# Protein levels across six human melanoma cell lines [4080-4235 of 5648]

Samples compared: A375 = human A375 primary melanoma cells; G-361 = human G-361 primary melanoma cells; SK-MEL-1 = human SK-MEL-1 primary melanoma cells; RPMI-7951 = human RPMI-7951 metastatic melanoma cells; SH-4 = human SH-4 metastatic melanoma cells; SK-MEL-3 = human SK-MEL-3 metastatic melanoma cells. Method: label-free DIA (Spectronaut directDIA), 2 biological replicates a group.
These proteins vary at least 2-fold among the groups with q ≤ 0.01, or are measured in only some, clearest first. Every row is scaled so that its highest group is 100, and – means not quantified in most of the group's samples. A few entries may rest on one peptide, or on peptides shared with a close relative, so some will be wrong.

- ACTN1 (Alpha-actinin-1)	A375 = 77, G-361 = 51, SK-MEL-1 = 100, RPMI-7951 = 90, SH-4 = 55, SK-MEL-3 = 47
- DDRGK1 (DDRGK domain-containing protein 1)	A375 = 27, G-361 = 60, SK-MEL-1 = 55, RPMI-7951 = 92, SH-4 = 44, SK-MEL-3 = 100
- ABCF2 (ATP-binding cassette sub-family F member 2)	A375 = 47, G-361 = 96, SK-MEL-1 = 48, RPMI-7951 = 56, SH-4 = 84, SK-MEL-3 = 100
- NOL8 (Nucleolar protein 8)	A375 = 95, G-361 = 100, SK-MEL-1 = 41, RPMI-7951 = 86, SH-4 = 56, SK-MEL-3 = 63
- CUTA (Protein CutA)	A375 = 35, G-361 = 57, SK-MEL-1 = 89, RPMI-7951 = 53, SH-4 = 100, SK-MEL-3 = 79
- C1orf122 (Uncharacterized protein C1orf122)	A375 = 100, G-361 = 49, SK-MEL-1 = 37, RPMI-7951 = 39, SH-4 = 76, SK-MEL-3 = 89
- CD2BP2 (CD2 antigen cytoplasmic tail-binding protein 2)	A375 = 76, G-361 = 57, SK-MEL-1 = 77, RPMI-7951 = 60, SH-4 = 44, SK-MEL-3 = 100
- ACAT1 (Acetyl-CoA acetyltransferase, mitochondrial)	A375 = 68, G-361 = 42, SK-MEL-1 = 100, RPMI-7951 = 71, SH-4 = 58, SK-MEL-3 = 91
- SNX29 (Sorting nexin-29)	A375 = 72, G-361 = 82, SK-MEL-1 = 74, RPMI-7951 = 100, SH-4 = 40, SK-MEL-3 = 51
- DGUOK (Deoxyguanosine kinase, mitochondrial)	A375 = 77, G-361 = 65, SK-MEL-1 = 31, RPMI-7951 = 43, SH-4 = 31, SK-MEL-3 = 100
- DHRS3 (Short-chain dehydrogenase/reductase 3)	A375 = 100, G-361 = –, SK-MEL-1 = 31, RPMI-7951 = 36, SH-4 = 38, SK-MEL-3 = 37
- EEIG1 (Early estrogen-induced gene 1 protein)	A375 = –, G-361 = 100, SK-MEL-1 = –, RPMI-7951 = –, SH-4 = 72, SK-MEL-3 = 21
- CBR3 (Carbonyl reductase [NADPH] 3)	A375 = 42, G-361 = 100, SK-MEL-1 = 76, RPMI-7951 = 58, SH-4 = 67, SK-MEL-3 = 93
- SARS1 (Serine--tRNA ligase, cytoplasmic)	A375 = 64, G-361 = 40, SK-MEL-1 = 46, RPMI-7951 = 71, SH-4 = 41, SK-MEL-3 = 100
- ESS2 (Splicing factor ESS-2 homolog)	A375 = 33, G-361 = 64, SK-MEL-1 = 49, RPMI-7951 = 57, SH-4 = 62, SK-MEL-3 = 100
- TASOR2 (Protein TASOR 2)	A375 = 94, G-361 = 64, SK-MEL-1 = 59, RPMI-7951 = 100, SH-4 = 49, SK-MEL-3 = 33
- MKNK1 (MAP kinase-interacting serine/threonine-protein kinase 1)	A375 = 100, G-361 = 84, SK-MEL-1 = 59, RPMI-7951 = 25, SH-4 = 52, SK-MEL-3 = 62
- AP5Z1 (AP-5 complex subunit zeta-1)	A375 = 42, G-361 = 74, SK-MEL-1 = 64, RPMI-7951 = 64, SH-4 = 54, SK-MEL-3 = 100
- PPID (Peptidyl-prolyl cis-trans isomerase D)	A375 = 100, G-361 = 49, SK-MEL-1 = 49, RPMI-7951 = 69, SH-4 = 86, SK-MEL-3 = 46
- OTUB1 (Ubiquitin thioesterase OTUB1)	A375 = 87, G-361 = 73, SK-MEL-1 = 100, RPMI-7951 = 42, SH-4 = 68, SK-MEL-3 = 56
- PDCD5 (Programmed cell death protein 5)	A375 = 79, G-361 = 49, SK-MEL-1 = 82, RPMI-7951 = 100, SH-4 = 51, SK-MEL-3 = 46
- SLC25A32 (Solute carrier family 25 member 32)	A375 = 34, G-361 = 55, SK-MEL-1 = 72, RPMI-7951 = 29, SH-4 = 100, SK-MEL-3 = 53
- ZNF512B (Zinc finger protein 512B)	A375 = 49, G-361 = 35, SK-MEL-1 = 36, RPMI-7951 = 100, SH-4 = 20, SK-MEL-3 = 56
- ATF2 (Cyclic AMP-dependent transcription factor ATF-2)	A375 = 64, G-361 = 61, SK-MEL-1 = 70, RPMI-7951 = 100, SH-4 = 39, SK-MEL-3 = 54
- PPCS (Phosphopantothenate--cysteine ligase)	A375 = 25, G-361 = 30, SK-MEL-1 = 60, RPMI-7951 = 100, SH-4 = 45, SK-MEL-3 = 49
- LCLAT1 (Lysocardiolipin acyltransferase 1)	A375 = 28, G-361 = 43, SK-MEL-1 = 95, RPMI-7951 = 53, SH-4 = 100, SK-MEL-3 = 66
- TUBGCP4 (Gamma-tubulin complex component 4)	A375 = 100, G-361 = 58, SK-MEL-1 = 79, RPMI-7951 = 70, SH-4 = 58, SK-MEL-3 = 41
- POTEF (POTE ankyrin domain family member F)	A375 = 44, G-361 = 65, SK-MEL-1 = 62, RPMI-7951 = 100, SH-4 = 59, SK-MEL-3 = 67
- TELO2 (Telomere length regulation protein TEL2 homolog)	A375 = 97, G-361 = 46, SK-MEL-1 = 100, RPMI-7951 = 55, SH-4 = 62, SK-MEL-3 = 85
- MACROH2A2 (Core histone macro-H2A.2)	A375 = 100, G-361 = 32, SK-MEL-1 = 61, RPMI-7951 = 70, SH-4 = 81, SK-MEL-3 = 54
- RBMS2 (RNA-binding motif, single-stranded-interacting protein 2)	A375 = 71, G-361 = 61, SK-MEL-1 = 41, RPMI-7951 = 100, SH-4 = 69, SK-MEL-3 = 92
- COMT (Catechol O-methyltransferase)	A375 = 29, G-361 = 32, SK-MEL-1 = 57, RPMI-7951 = 48, SH-4 = 100, SK-MEL-3 = 34
- ABCF3 (ATP-binding cassette sub-family F member 3)	A375 = 44, G-361 = 100, SK-MEL-1 = 69, RPMI-7951 = 48, SH-4 = 85, SK-MEL-3 = 79
- FAHD1 (Oxaloacetate tautomerase FAHD1, mitochondrial)	A375 = 41, G-361 = 100, SK-MEL-1 = 60, RPMI-7951 = 49, SH-4 = 49, SK-MEL-3 = 90
- FAM50A (Protein FAM50A)	A375 = 51, G-361 = 82, SK-MEL-1 = 59, RPMI-7951 = 40, SH-4 = 34, SK-MEL-3 = 100
- C15orf40 (UPF0235 protein C15orf40)	A375 = 67, G-361 = 68, SK-MEL-1 = 45, RPMI-7951 = 39, SH-4 = 55, SK-MEL-3 = 100
- TTC39C (Tetratricopeptide repeat protein 39C)	A375 = 57, G-361 = 40, SK-MEL-1 = 100, RPMI-7951 = 60, SH-4 = 42, SK-MEL-3 = 50
- CHTOP (Chromatin target of PRMT1 protein)	A375 = 100, G-361 = 93, SK-MEL-1 = 46, RPMI-7951 = 77, SH-4 = 49, SK-MEL-3 = 40
- RRAGA (Ras-related GTP-binding protein A)	A375 = 43, G-361 = 63, SK-MEL-1 = 82, RPMI-7951 = 41, SH-4 = 62, SK-MEL-3 = 100
- UBA2 (SUMO-activating enzyme subunit 2)	A375 = 100, G-361 = 52, SK-MEL-1 = 80, RPMI-7951 = 81, SH-4 = 59, SK-MEL-3 = 47
- PLPP2 (Phospholipid phosphatase 2)	A375 = 37, G-361 = 42, SK-MEL-1 = 69, RPMI-7951 = 57, SH-4 = 46, SK-MEL-3 = 100
- ING1 (Inhibitor of growth protein 1)	A375 = 100, G-361 = 49, SK-MEL-1 = 28, RPMI-7951 = 73, SH-4 = 41, SK-MEL-3 = 36
- ARL6IP5 (PRA1 family protein 3)	A375 = 29, G-361 = 57, SK-MEL-1 = 37, RPMI-7951 = 93, SH-4 = 67, SK-MEL-3 = 100
- UNC119 (Protein unc-119 homolog A)	A375 = 54, G-361 = 85, SK-MEL-1 = 100, RPMI-7951 = 35, SH-4 = 59, SK-MEL-3 = 73
- ABCA8 (ABC-type organic anion transporter ABCA8)	A375 = 32, G-361 = 93, SK-MEL-1 = –, RPMI-7951 = –, SH-4 = 62, SK-MEL-3 = 100
- FAM221A (Protein FAM221A)	A375 = 24, G-361 = 36, SK-MEL-1 = 100, RPMI-7951 = 21, SH-4 = –, SK-MEL-3 = 48
- PHF10 (PHD finger protein 10)	A375 = 100, G-361 = 41, SK-MEL-1 = 43, RPMI-7951 = 69, SH-4 = 42, SK-MEL-3 = 59
- PPIH (Peptidyl-prolyl cis-trans isomerase H)	A375 = 100, G-361 = 64, SK-MEL-1 = 44, RPMI-7951 = 76, SH-4 = 58, SK-MEL-3 = 58
- POLD2 (DNA polymerase delta subunit 2)	A375 = 63, G-361 = 50, SK-MEL-1 = 54, RPMI-7951 = 100, SH-4 = 65, SK-MEL-3 = 41
- PTPRJ (Receptor-type tyrosine-protein phosphatase eta)	A375 = 41, G-361 = 54, SK-MEL-1 = 47, RPMI-7951 = 55, SH-4 = 100, SK-MEL-3 = 77
- WDR74 (WD repeat-containing protein 74)	A375 = 91, G-361 = 100, SK-MEL-1 = 43, RPMI-7951 = 78, SH-4 = 61, SK-MEL-3 = 66
- INPPL1 (Phosphatidylinositol 3,4,5-trisphosphate 5-phosphatase 2)	A375 = 100, G-361 = 89, SK-MEL-1 = 84, RPMI-7951 = 37, SH-4 = 78, SK-MEL-3 = 58
- TTC33 (Tetratricopeptide repeat protein 33)	A375 = 52, G-361 = 71, SK-MEL-1 = 63, RPMI-7951 = 47, SH-4 = 36, SK-MEL-3 = 100
- MLLT6 (Protein AF-17)	A375 = 100, G-361 = 54, SK-MEL-1 = 98, RPMI-7951 = 55, SH-4 = 66, SK-MEL-3 = 26
- PFN1 (Profilin-1)	A375 = 100, G-361 = 45, SK-MEL-1 = 71, RPMI-7951 = 75, SH-4 = 74, SK-MEL-3 = 83
- OSGEPL1 (tRNA N6-adenosine threonylcarbamoyltransferase, mitochondrial)	A375 = 43, G-361 = 100, SK-MEL-1 = 49, RPMI-7951 = 42, SH-4 = 68, SK-MEL-3 = 67
- PIGT (GPI-anchor transamidase component PIGT)	A375 = 45, G-361 = 39, SK-MEL-1 = 51, RPMI-7951 = 97, SH-4 = 79, SK-MEL-3 = 100
- MSH6 (DNA mismatch repair protein Msh6)	A375 = 76, G-361 = 55, SK-MEL-1 = 51, RPMI-7951 = 100, SH-4 = 84, SK-MEL-3 = 36
- APOOL (MICOS complex subunit MIC27)	A375 = 37, G-361 = 100, SK-MEL-1 = 54, RPMI-7951 = 39, SH-4 = 27, SK-MEL-3 = 69
- YAE1 (Protein YAE1 homolog)	A375 = 32, G-361 = 76, SK-MEL-1 = 27, RPMI-7951 = 45, SH-4 = 24, SK-MEL-3 = 100
- PCGF3 (Polycomb group RING finger protein 3)	A375 = 90, G-361 = 56, SK-MEL-1 = 77, RPMI-7951 = 60, SH-4 = 24, SK-MEL-3 = 100
- CRADD (Death domain-containing protein CRADD)	A375 = 100, G-361 = 72, SK-MEL-1 = 60, RPMI-7951 = 35, SH-4 = 99, SK-MEL-3 = 49
- BAIAP2 (BAR/IMD domain-containing adapter protein 2)	A375 = 44, G-361 = 64, SK-MEL-1 = 100, RPMI-7951 = 47, SH-4 = 72, SK-MEL-3 = 65
- PIGU (GPI-anchor transamidase component PIGU)	A375 = 38, G-361 = 29, SK-MEL-1 = 44, RPMI-7951 = 69, SH-4 = 64, SK-MEL-3 = 100
- PPOX (Protoporphyrinogen oxidase)	A375 = 100, G-361 = 74, SK-MEL-1 = 39, RPMI-7951 = 51, SH-4 = 63, SK-MEL-3 = 39
- DEF8 (Differentially expressed in FDCP 8 homolog)	A375 = 34, G-361 = 100, SK-MEL-1 = 52, RPMI-7951 = 18, SH-4 = 57, SK-MEL-3 = 71
- LYPLA1 (Acyl-protein thioesterase 1)	A375 = 75, G-361 = 50, SK-MEL-1 = 76, RPMI-7951 = 43, SH-4 = 100, SK-MEL-3 = 59
- ZMYND8 (MYND-type zinc finger-containing chromatin reader ZMYND8)	A375 = 100, G-361 = 61, SK-MEL-1 = 44, RPMI-7951 = 93, SH-4 = 46, SK-MEL-3 = 52
- WDR75 (WD repeat-containing protein 75)	A375 = 100, G-361 = 91, SK-MEL-1 = 59, RPMI-7951 = 81, SH-4 = 77, SK-MEL-3 = 42
- NEDD1 (Protein NEDD1)	A375 = 100, G-361 = 55, SK-MEL-1 = 37, RPMI-7951 = 37, SH-4 = 49, SK-MEL-3 = 61
- NUB1 (NEDD8 ultimate buster 1)	A375 = 100, G-361 = 84, SK-MEL-1 = 31, RPMI-7951 = 50, SH-4 = 59, SK-MEL-3 = 60
- KSR1 (Kinase suppressor of Ras 1)	A375 = 17, G-361 = 46, SK-MEL-1 = 100, RPMI-7951 = 32, SH-4 = 27, SK-MEL-3 = 27
- TOR1B (Torsin-1B)	A375 = 94, G-361 = 100, SK-MEL-1 = 44, RPMI-7951 = 70, SH-4 = 57, SK-MEL-3 = 47
- SAV1 (Protein salvador homolog 1)	A375 = 100, G-361 = 25, SK-MEL-1 = 76, RPMI-7951 = 49, SH-4 = 79, SK-MEL-3 = 47
- YARS2 (Tyrosine--tRNA ligase, mitochondrial)	A375 = 80, G-361 = 81, SK-MEL-1 = 41, RPMI-7951 = 40, SH-4 = 73, SK-MEL-3 = 100
- BRAT1 (Integrator complex assembly factor BRAT1)	A375 = 51, G-361 = 96, SK-MEL-1 = 45, RPMI-7951 = 64, SH-4 = 75, SK-MEL-3 = 100
- QRICH1 (Transcriptional regulator QRICH1)	A375 = 81, G-361 = 69, SK-MEL-1 = 51, RPMI-7951 = 100, SH-4 = 55, SK-MEL-3 = 44
- CAMSAP2 (Calmodulin-regulated spectrin-associated protein 2)	A375 = 100, G-361 = 35, SK-MEL-1 = 61, RPMI-7951 = 66, SH-4 = 76, SK-MEL-3 = 71
- ABTB2 (Ankyrin repeat and BTB/POZ domain-containing protein 2)	A375 = 100, G-361 = 74, SK-MEL-1 = –, RPMI-7951 = 20, SH-4 = 26, SK-MEL-3 = 89
- DRAP1 (Dr1-associated corepressor)	A375 = 68, G-361 = 40, SK-MEL-1 = 57, RPMI-7951 = 100, SH-4 = 39, SK-MEL-3 = 47
- KEAP1 (Kelch-like ECH-associated protein 1)	A375 = 42, G-361 = 51, SK-MEL-1 = 55, RPMI-7951 = 90, SH-4 = 43, SK-MEL-3 = 100
- SESTD1 (SEC14 domain and spectrin repeat-containing protein 1)	A375 = 34, G-361 = 82, SK-MEL-1 = 39, RPMI-7951 = 45, SH-4 = 100, SK-MEL-3 = 39
- TUFM (Elongation factor Tu, mitochondrial)	A375 = 100, G-361 = 55, SK-MEL-1 = 66, RPMI-7951 = 50, SH-4 = 47, SK-MEL-3 = 83
- CSGALNACT2 (Chondroitin sulfate N-acetylgalactosaminyltransferase 2)	A375 = 40, G-361 = 55, SK-MEL-1 = 34, RPMI-7951 = 100, SH-4 = 47, SK-MEL-3 = 62
- SMARCD2 (SWI/SNF-related matrix-associated actin-dependent regulator of chromatin subfamily D member 2)	A375 = 100, G-361 = 70, SK-MEL-1 = 75, RPMI-7951 = 91, SH-4 = 41, SK-MEL-3 = 48
- GSTP1 (Glutathione S-transferase P)	A375 = 75, G-361 = 41, SK-MEL-1 = 100, RPMI-7951 = 46, SH-4 = 68, SK-MEL-3 = 61
- LMAN1 (Protein ERGIC-53)	A375 = 46, G-361 = 100, SK-MEL-1 = 37, RPMI-7951 = 67, SH-4 = 44, SK-MEL-3 = 56
- RIOX2 (Ribosomal oxygenase 2)	A375 = 93, G-361 = 84, SK-MEL-1 = 51, RPMI-7951 = 100, SH-4 = 42, SK-MEL-3 = 95
- RCC1 (Regulator of chromosome condensation)	A375 = 100, G-361 = 61, SK-MEL-1 = 46, RPMI-7951 = 79, SH-4 = 50, SK-MEL-3 = 50
- PGRMC1 (Membrane-associated progesterone receptor component 1)	A375 = 25, G-361 = 55, SK-MEL-1 = 65, RPMI-7951 = 100, SH-4 = 72, SK-MEL-3 = 64
- ORC4 (Origin recognition complex subunit 4)	A375 = 45, G-361 = 99, SK-MEL-1 = 84, RPMI-7951 = 100, SH-4 = 72, SK-MEL-3 = 46
- CYB5R3 (NADH-cytochrome b5 reductase 3)	A375 = 29, G-361 = 59, SK-MEL-1 = 100, RPMI-7951 = 72, SH-4 = 67, SK-MEL-3 = 80
- SMG8 (Nonsense-mediated mRNA decay factor SMG8)	A375 = 75, G-361 = 80, SK-MEL-1 = 100, RPMI-7951 = 41, SH-4 = 50, SK-MEL-3 = 72
- PDP1 ([Pyruvate dehydrogenase [acetyl-transferring]]-phosphatase 1, mitochondrial)	A375 = 65, G-361 = 34, SK-MEL-1 = 48, RPMI-7951 = 45, SH-4 = 100, SK-MEL-3 = 61
- THBD (Thrombomodulin)	A375 = 25, G-361 = 46, SK-MEL-1 = 21, RPMI-7951 = 100, SH-4 = –, SK-MEL-3 = –
- ANKRD28 (Serine/threonine-protein phosphatase 6 regulatory ankyrin repeat subunit A)	A375 = 68, G-361 = 100, SK-MEL-1 = 79, RPMI-7951 = 45, SH-4 = 66, SK-MEL-3 = 52
- NGLY1 (Peptide-N(4)-(N-acetyl-beta-glucosaminyl)asparagine amidase)	A375 = 83, G-361 = 92, SK-MEL-1 = 86, RPMI-7951 = 100, SH-4 = 40, SK-MEL-3 = 60
- GAR1 (H/ACA ribonucleoprotein complex subunit 1)	A375 = 100, G-361 = 62, SK-MEL-1 = 47, RPMI-7951 = 64, SH-4 = 46, SK-MEL-3 = 60
- HDHD5 (Haloacid dehalogenase-like hydrolase domain-containing 5)	A375 = 55, G-361 = 66, SK-MEL-1 = 48, RPMI-7951 = 41, SH-4 = 100, SK-MEL-3 = 76
- CHCHD5 (Coiled-coil-helix-coiled-coil-helix domain-containing protein 5)	A375 = 44, G-361 = 83, SK-MEL-1 = 62, RPMI-7951 = 40, SH-4 = 100, SK-MEL-3 = 61
- SUPT6H (Transcription elongation factor SPT6)	A375 = 45, G-361 = 54, SK-MEL-1 = 62, RPMI-7951 = 46, SH-4 = 43, SK-MEL-3 = 100
- AGL (Glycogen debranching enzyme)	A375 = 100, G-361 = 100, SK-MEL-1 = 86, RPMI-7951 = 48, SH-4 = 46, SK-MEL-3 = 51
- FITM2 (Acyl-coenzyme A diphosphatase FITM2)	A375 = 29, G-361 = 66, SK-MEL-1 = 98, RPMI-7951 = 86, SH-4 = 57, SK-MEL-3 = 100
- PTPN23 (Tyrosine-protein phosphatase non-receptor type 23)	A375 = 69, G-361 = 76, SK-MEL-1 = 30, RPMI-7951 = 74, SH-4 = 50, SK-MEL-3 = 100
- SEPTIN2 (Septin-2)	A375 = 48, G-361 = 99, SK-MEL-1 = 66, RPMI-7951 = 100, SH-4 = 48, SK-MEL-3 = 70
- TXNDC5 (Thioredoxin domain-containing protein 5)	A375 = 46, G-361 = 47, SK-MEL-1 = 62, RPMI-7951 = 100, SH-4 = 68, SK-MEL-3 = 82
- PXMP4 (Peroxisomal membrane protein 4)	A375 = 42, G-361 = 68, SK-MEL-1 = 100, RPMI-7951 = 94, SH-4 = 44, SK-MEL-3 = 33
- PRPSAP1 (Phosphoribosyl pyrophosphate synthase-associated protein 1)	A375 = 38, G-361 = 55, SK-MEL-1 = 100, RPMI-7951 = 37, SH-4 = 77, SK-MEL-3 = 61
- USF1 (Upstream stimulatory factor 1)	A375 = 78, G-361 = 57, SK-MEL-1 = 47, RPMI-7951 = 100, SH-4 = 57, SK-MEL-3 = 41
- PYCR1 (Pyrroline-5-carboxylate reductase 1, mitochondrial)	A375 = 86, G-361 = 100, SK-MEL-1 = 40, RPMI-7951 = 66, SH-4 = 81, SK-MEL-3 = 78
- LRRFIP2 (Leucine-rich repeat flightless-interacting protein 2)	A375 = 62, G-361 = 46, SK-MEL-1 = 42, RPMI-7951 = 100, SH-4 = 45, SK-MEL-3 = 73
- RFC4 (Replication factor C subunit 4)	A375 = 61, G-361 = 44, SK-MEL-1 = 100, RPMI-7951 = 65, SH-4 = 77, SK-MEL-3 = 46
- HK1 (Hexokinase-1)	A375 = 71, G-361 = 60, SK-MEL-1 = 97, RPMI-7951 = 100, SH-4 = 48, SK-MEL-3 = 61
- PTPDC1 (Protein tyrosine phosphatase domain-containing protein 1)	A375 = 44, G-361 = 69, SK-MEL-1 = 100, RPMI-7951 = 32, SH-4 = 53, SK-MEL-3 = 19
- TJP2 (Tight junction protein 2)	A375 = 93, G-361 = 68, SK-MEL-1 = 49, RPMI-7951 = 89, SH-4 = 36, SK-MEL-3 = 100
- PPFIBP1 (Liprin-beta-1)	A375 = 80, G-361 = 96, SK-MEL-1 = 100, RPMI-7951 = 73, SH-4 = 50, SK-MEL-3 = 41
- RLF (Zinc finger protein Rlf)	A375 = 37, G-361 = 27, SK-MEL-1 = 53, RPMI-7951 = 100, SH-4 = 43, SK-MEL-3 = 43
- MTCL2 (Microtubule cross-linking factor 2)	A375 = 38, G-361 = 36, SK-MEL-1 = 100, RPMI-7951 = 50, SH-4 = 74, SK-MEL-3 = 34
- SKIC3 (Superkiller complex protein 3)	A375 = 71, G-361 = 98, SK-MEL-1 = 100, RPMI-7951 = 47, SH-4 = 81, SK-MEL-3 = 63
- GSR (Glutathione reductase, mitochondrial)	A375 = 47, G-361 = 78, SK-MEL-1 = 92, RPMI-7951 = 42, SH-4 = 81, SK-MEL-3 = 100
- NBAS (NBAS subunit of NRZ tethering complex)	A375 = 34, G-361 = 97, SK-MEL-1 = 92, RPMI-7951 = 36, SH-4 = 71, SK-MEL-3 = 100
- NPRL3 (GATOR1 complex protein NPRL3)	A375 = 65, G-361 = 59, SK-MEL-1 = 100, RPMI-7951 = 29, SH-4 = 61, SK-MEL-3 = 69
- TDP2 (Tyrosyl-DNA phosphodiesterase 2)	A375 = 85, G-361 = 81, SK-MEL-1 = 69, RPMI-7951 = 98, SH-4 = 100, SK-MEL-3 = 37
- MEMO1 (Protein MEMO1)	A375 = 55, G-361 = 44, SK-MEL-1 = 49, RPMI-7951 = 66, SH-4 = 81, SK-MEL-3 = 100
- NDUFAF6 (NADH dehydrogenase (ubiquinone) complex I, assembly factor 6)	A375 = 41, G-361 = 34, SK-MEL-1 = 36, RPMI-7951 = 35, SH-4 = 100, SK-MEL-3 = 37
- DPH3 (Diphthamide biosynthesis protein 3)	A375 = 36, G-361 = 100, SK-MEL-1 = 42, RPMI-7951 = 36, SH-4 = 59, SK-MEL-3 = 52
- HDAC4 (Histone deacetylase 4)	A375 = 44, G-361 = 92, SK-MEL-1 = 100, RPMI-7951 = 26, SH-4 = 80, SK-MEL-3 = 52
- TACO1 (Translational activator of cytochrome c oxidase 1)	A375 = 46, G-361 = 70, SK-MEL-1 = 91, RPMI-7951 = 43, SH-4 = 92, SK-MEL-3 = 100
- GNPAT (Dihydroxyacetone phosphate acyltransferase)	A375 = 83, G-361 = 43, SK-MEL-1 = 55, RPMI-7951 = 87, SH-4 = 100, SK-MEL-3 = 50
- CENPP (Centromere protein P)	A375 = 38, G-361 = 45, SK-MEL-1 = 64, RPMI-7951 = 100, SH-4 = 75, SK-MEL-3 = 35
- PDIA4 (Protein disulfide-isomerase A4)	A375 = 60, G-361 = 52, SK-MEL-1 = 48, RPMI-7951 = 91, SH-4 = 100, SK-MEL-3 = 81
- GUK1 (Guanylate kinase)	A375 = 55, G-361 = 46, SK-MEL-1 = 58, RPMI-7951 = 40, SH-4 = 100, SK-MEL-3 = 70
- TEFM (Transcription elongation factor, mitochondrial)	A375 = 32, G-361 = 100, SK-MEL-1 = 79, RPMI-7951 = 32, SH-4 = 49, SK-MEL-3 = 63
- MAD2L1BP (MAD2L1-binding protein)	A375 = 36, G-361 = 57, SK-MEL-1 = 54, RPMI-7951 = 29, SH-4 = 100, SK-MEL-3 = 37
- VTA1 (Vacuolar protein sorting-associated protein VTA1 homolog)	A375 = 100, G-361 = 66, SK-MEL-1 = 55, RPMI-7951 = 100, SH-4 = 45, SK-MEL-3 = 67
- ATPAF2 (ATP synthase mitochondrial F1 complex assembly factor 2)	A375 = 97, G-361 = 48, SK-MEL-1 = 45, RPMI-7951 = 63, SH-4 = 76, SK-MEL-3 = 100
- NCOA3 (Nuclear receptor coactivator 3)	A375 = 73, G-361 = 50, SK-MEL-1 = 32, RPMI-7951 = 100, SH-4 = 39, SK-MEL-3 = 44
- CRELD2 (Protein disulfide isomerase CRELD2)	A375 = 46, G-361 = 64, SK-MEL-1 = 44, RPMI-7951 = 86, SH-4 = 89, SK-MEL-3 = 100
- TXN (Thioredoxin)	A375 = 73, G-361 = 100, SK-MEL-1 = 38, RPMI-7951 = 58, SH-4 = 36, SK-MEL-3 = 52
- ABHD14B (Putative protein-lysine deacylase ABHD14B)	A375 = 98, G-361 = 65, SK-MEL-1 = 31, RPMI-7951 = 38, SH-4 = 100, SK-MEL-3 = 39
- SPTLC3 (Serine palmitoyltransferase 3)	A375 = –, G-361 = 32, SK-MEL-1 = –, RPMI-7951 = 100, SH-4 = –, SK-MEL-3 = 38
- CCM2 (Cerebral cavernous malformations 2 protein)	A375 = 37, G-361 = 100, SK-MEL-1 = 61, RPMI-7951 = 100, SH-4 = 46, SK-MEL-3 = 88
- NCBP1 (Nuclear cap-binding protein subunit 1)	A375 = 100, G-361 = 97, SK-MEL-1 = 43, RPMI-7951 = 96, SH-4 = 54, SK-MEL-3 = 54
- ANGEL2 (Protein angel homolog 2)	A375 = 100, G-361 = 29, SK-MEL-1 = 91, RPMI-7951 = 80, SH-4 = 93, SK-MEL-3 = 67
- TSPYL2 (Testis-specific Y-encoded-like protein 2)	A375 = 55, G-361 = 55, SK-MEL-1 = 56, RPMI-7951 = 100, SH-4 = 39, SK-MEL-3 = 29
- NUDT16L1 (Tudor-interacting repair regulator protein)	A375 = 41, G-361 = 44, SK-MEL-1 = 48, RPMI-7951 = 100, SH-4 = 59, SK-MEL-3 = 65
- POLR3K (DNA-directed RNA polymerase III subunit RPC10)	A375 = 100, G-361 = 37, SK-MEL-1 = –, RPMI-7951 = 38, SH-4 = 34, SK-MEL-3 = 41
- GCHFR (GTP cyclohydrolase 1 feedback regulatory protein)	A375 = 52, G-361 = –, SK-MEL-1 = 100, RPMI-7951 = –, SH-4 = 32, SK-MEL-3 = –
- CTU1 (Cytoplasmic tRNA 2-thiolation protein 1)	A375 = 100, G-361 = 88, SK-MEL-1 = 42, RPMI-7951 = 71, SH-4 = 74, SK-MEL-3 = 37
- VPS26B (Vacuolar protein sorting-associated protein 26B)	A375 = 86, G-361 = 43, SK-MEL-1 = 94, RPMI-7951 = 100, SH-4 = 70, SK-MEL-3 = 94
- TRAF6 (TNF receptor-associated factor 6)	A375 = 43, G-361 = 83, SK-MEL-1 = 84, RPMI-7951 = 31, SH-4 = 100, SK-MEL-3 = 37
- ALG11 (GDP-Man:Man(3)GlcNAc(2)-PP-Dol alpha-1,2-mannosyltransferase)	A375 = 36, G-361 = 91, SK-MEL-1 = 100, RPMI-7951 = 54, SH-4 = 91, SK-MEL-3 = 82
- AAAS (Aladin)	A375 = 90, G-361 = 64, SK-MEL-1 = 47, RPMI-7951 = 100, SH-4 = 68, SK-MEL-3 = 48
- BRCC3 (Lys-63-specific deubiquitinase BRCC36)	A375 = 100, G-361 = 52, SK-MEL-1 = 53, RPMI-7951 = 54, SH-4 = 57, SK-MEL-3 = 42
- MFF (Mitochondrial fission factor)	A375 = 44, G-361 = 100, SK-MEL-1 = 93, RPMI-7951 = 64, SH-4 = 96, SK-MEL-3 = 81
- INIP (SOSS complex subunit C)	A375 = 100, G-361 = 76, SK-MEL-1 = 42, RPMI-7951 = 63, SH-4 = 61, SK-MEL-3 = 62